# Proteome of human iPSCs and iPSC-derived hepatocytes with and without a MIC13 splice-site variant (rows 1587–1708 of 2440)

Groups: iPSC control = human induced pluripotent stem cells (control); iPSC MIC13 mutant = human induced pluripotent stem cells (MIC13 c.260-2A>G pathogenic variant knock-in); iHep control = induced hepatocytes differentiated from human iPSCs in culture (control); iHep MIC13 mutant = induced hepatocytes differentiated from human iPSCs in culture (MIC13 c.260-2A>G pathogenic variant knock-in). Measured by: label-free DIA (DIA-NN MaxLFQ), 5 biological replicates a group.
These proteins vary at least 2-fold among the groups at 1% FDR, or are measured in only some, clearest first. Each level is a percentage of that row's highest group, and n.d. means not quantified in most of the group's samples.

symbol	description	iPSC control	iPSC MIC13 mutant	iHep control	iHep MIC13 mutant
ABHD17B	Alpha/beta hydrolase domain-containing protein 17B	100	82	51	43
GNAS	Guanine nucleotide-binding protein G(s) subunit alpha isoforms short	51	44	83	100
TOP2A	DNA topoisomerase 2-alpha	89	100	n.d.	31
HDAC2	Histone deacetylase 2	93	100	39	46
SLC25A5	ADP/ATP translocase 2	52	48	100	80
PRKAR1B	cAMP-dependent protein kinase type I-beta regulatory subunit	89	100	n.d.	43
PHF23	PHD finger protein 23	100	97	31	54
SLC16A7	Monocarboxylate transporter 2	37	37	100	96
PACSIN3	Protein kinase C and casein kinase substrate in neurons protein 3	73	47	91	100
NAXE	NAD(P)H-hydrate epimerase	45	54	79	100
BLOC1S3	Biogenesis of lysosome-related organelles complex 1 subunit 3	44	38	96	100
HMOX2	Heme oxygenase 2	64	43	100	93
CCT3	T-complex protein 1 subunit gamma	78	100	45	41
CASC3	Protein CASC3	91	100	n.d.	34
COPE	Coatomer subunit epsilon	46	49	100	94
TRUB1	Pseudouridylate synthase TRUB1	87	100	40	43
BOLA2	BolA-like protein 2	83	100	43	51
SQSTM1	Sequestosome-1	100	76	74	44
HAUS1	HAUS augmin-like complex subunit 1	98	100	51	33
SPAG9	C-Jun-amino-terminal kinase-interacting protein 4	46	54	100	78
HDAC6	Protein deacetylase HDAC6	36	54	97	100
SUB1	Activated RNA polymerase II transcriptional coactivator p15	73	100	41	40
CMC2	COX assembly mitochondrial protein 2 homolog	55	42	100	86
STT3A	Dolichyl-diphosphooligosaccharide--protein glycosyltransferase subunit STT3A	49	42	90	100
SAP130	Histone deacetylase complex subunit SAP130	100	98	39	46
TRMT112	Multifunctional methyltransferase subunit TRM112-like protein	87	100	47	52
CAST	Calpastatin	27	47	84	100
RMND1	Required for meiotic nuclear division protein 1 homolog	41	46	100	95
LMAN2L	VIP36-like protein	55	48	86	100
PPCS	Phosphopantothenate--cysteine ligase	42	53	100	97
PEX16	Peroxisomal membrane protein PEX16	64	46	95	100
CLIP2	CAP-Gly domain-containing linker protein 2	38	51	100	85
ZDHHC5	Palmitoyltransferase ZDHHC5	57	46	100	78
SELENOO	Protein adenylyltransferase SelO, mitochondrial	47	49	96	100
DIS3	Exosome complex exonuclease RRP44	100	96	56	50
TRMT5	tRNA (guanine(37)-N(1))-methyltransferase	100	87	39	38
TOM1	Target of Myb1 membrane trafficking protein	45	46	94	100
SOX15	Transcription factor SOX-15	53	30	100	38
MGAT2	Alpha-1,6-mannosyl-glycoprotein 2-beta-N-acetylglucosaminyltransferase	68	45	94	100
RND3	Rho-related GTP-binding protein RhoE	61	35	100	83
RAB33B	Ras-related protein Rab-33B	45	41	100	91
KIF5C	Kinesin heavy chain isoform 5C	79	100	50	44
SLC17A5	Sialin	39	n.d.	100	89
PPIF	Peptidyl-prolyl cis-trans isomerase F, mitochondrial	50	43	93	100
FCF1	rRNA-processing protein FCF1 homolog	96	100	31	n.d.
ERLIN2	Erlin-2	53	50	100	99
NCDN	Neurochondrin	83	100	n.d.	37
PDHB	Pyruvate dehydrogenase E1 component subunit beta, mitochondrial	41	44	94	100
NR2C1	Nuclear receptor subfamily 2 group C member 1	100	75	39	38
CLP1	Polyribonucleotide 5'-hydroxyl-kinase Clp1	97	100	44	46
HECTD1	E3 ubiquitin-protein ligase HECTD1	93	100	67	46
TMED7	Transmembrane emp24 domain-containing protein 7	63	47	82	100
RPS15A	Small ribosomal subunit protein uS8	73	100	42	41
DNPH1	5-hydroxymethyl-dUMP N-hydrolase	36	63	85	100
ZFC3H1	Zinc finger C3H1 domain-containing protein	100	95	48	45
TOR1AIP1	Torsin-1A-interacting protein 1	61	49	100	88
ZNF787	Zinc finger protein 787	100	100	44	49
LIMK1	LIM domain kinase 1	70	100	35	46
SPNS1	Protein spinster homolog 1	48	45	100	83
KIFC1	Kinesin-like protein KIFC1	83	100	n.d.	35
GDPD1	Lysophospholipase D GDPD1	35	46	73	100
BLVRA	Biliverdin reductase A	83	100	45	55
SLC25A18	Mitochondrial glutamate carrier 2	n.d.	34	71	100
TM9SF1	Transmembrane 9 superfamily member 1	60	47	100	99
HERC2	E3 ubiquitin-protein ligase HERC2	100	99	57	47
SLC7A1	High affinity cationic amino acid transporter 1	100	91	n.d.	40
GSPT2	Eukaryotic peptide chain release factor GTP-binding subunit ERF3B	82	100	47	44
TMED5	Transmembrane emp24 domain-containing protein 5	45	40	96	100
SLC27A4	Long-chain fatty acid transport protein 4	55	49	100	86
MNAT1	CDK-activating kinase assembly factor MAT1	100	81	41	42
LIMS1	LIM and senescent cell antigen-like-containing domain protein 1	53	46	94	100
RNPEP	Aminopeptidase B	45	62	99	100
GRWD1	Glutamate-rich WD repeat-containing protein 1	100	100	45	49
EFNB1	Ephrin-B1	42	52	70	100
RSBN1L	Lysine-specific demethylase RSBN1L	91	100	n.d.	40
TAF5L	TAF5-like RNA polymerase II p300/CBP-associated factor-associated factor 65 kDa subunit 5L	76	100	33	n.d.
TBL3	Transducin beta-like protein 3	100	79	46	48
CHID1	Chitinase domain-containing protein 1	100	93	45	57
CARHSP1	Calcium-regulated heat-stable protein 1	90	100	54	47
TPM3	Tropomyosin alpha-3 chain	64	40	98	100
MAP2K7	Dual specificity mitogen-activated protein kinase kinase 7	57	100	40	32
NOC4L	Nucleolar complex protein 4 homolog	100	82	49	53
ETF1	Eukaryotic peptide chain release factor subunit 1	79	100	40	38
CAPN5	Calpain-5	71	45	88	100
PRODH	Proline dehydrogenase 1, mitochondrial	100	48	60	61
ATXN10	Ataxin-10	77	100	42	49
POLR3A	DNA-directed RNA polymerase III subunit RPC1	100	91	41	46
GZF1	GDNF-inducible zinc finger protein 1	97	100	49	41
HACD3	Very-long-chain (3R)-3-hydroxyacyl-CoA dehydratase 3	50	41	100	90
PDLIM5	PDZ and LIM domain protein 5	66	44	100	82
CUL5	Cullin-5	46	54	82	100
LSM14A	Protein LSM14 homolog A	100	97	44	49
VAPB	Vesicle-associated membrane protein-associated protein B/C	54	49	100	92
LRP2	Low-density lipoprotein receptor-related protein 2	37	n.d.	81	100
HMBS	Porphobilinogen deaminase	67	100	39	44
DPEP3	Dipeptidase 3	100	30	n.d.	n.d.
PUM3	Pumilio homolog 3	100	75	48	50
AMBRA1	Activating molecule in BECN1-regulated autophagy protein 1	93	100	44	42
USP11	Ubiquitin carboxyl-terminal hydrolase 11	95	100	48	61
ATP1A1	Sodium/potassium-transporting ATPase subunit alpha-1	55	48	97	100
CDH1	Cadherin-1	52	49	100	91
NPPB	Natriuretic peptides B	n.d.	n.d.	100	36
SLAIN2	SLAIN motif-containing protein 2	28	40	100	65
HSD3B1	3 beta-hydroxysteroid dehydrogenase/Delta 5-->4-isomerase type 1	57	n.d.	100	45
RFC4	Replication factor C subunit 4	89	100	41	52
LONP2	Lon protease homolog 2, peroxisomal	48	47	100	66
LDHD	Probable D-lactate dehydrogenase, mitochondrial	62	36	56	100
RNGTT	mRNA-capping enzyme	82	100	42	40
NME6	Nucleoside diphosphate kinase 6	42	38	100	71
PPDPF	Pancreatic progenitor cell differentiation and proliferation factor	100	80	51	31
HK1	Hexokinase-1	100	80	51	50
ZNF207	BUB3-interacting and GLEBS motif-containing protein ZNF207	100	84	49	55
STAT3	Signal transducer and activator of transcription 3	84	100	65	50
RPS10	Small ribosomal subunit protein eS10	98	100	46	59
MTIF3	Translation initiation factor IF-3, mitochondrial	38	31	100	75
POLR1F	DNA-directed RNA polymerase I subunit RPA43	100	90	35	40
PTPRG	Receptor-type tyrosine-protein phosphatase gamma	100	82	48	47
KDM4A	Lysine-specific demethylase 4A	100	92	38	38
CDK7	Cyclin-dependent kinase 7	91	100	55	42
PRDX1	Peroxiredoxin-1	47	58	100	96
FLOT1	Flotillin-1	47	45	90	100
ADPGK	ADP-dependent glucokinase	60	46	100	86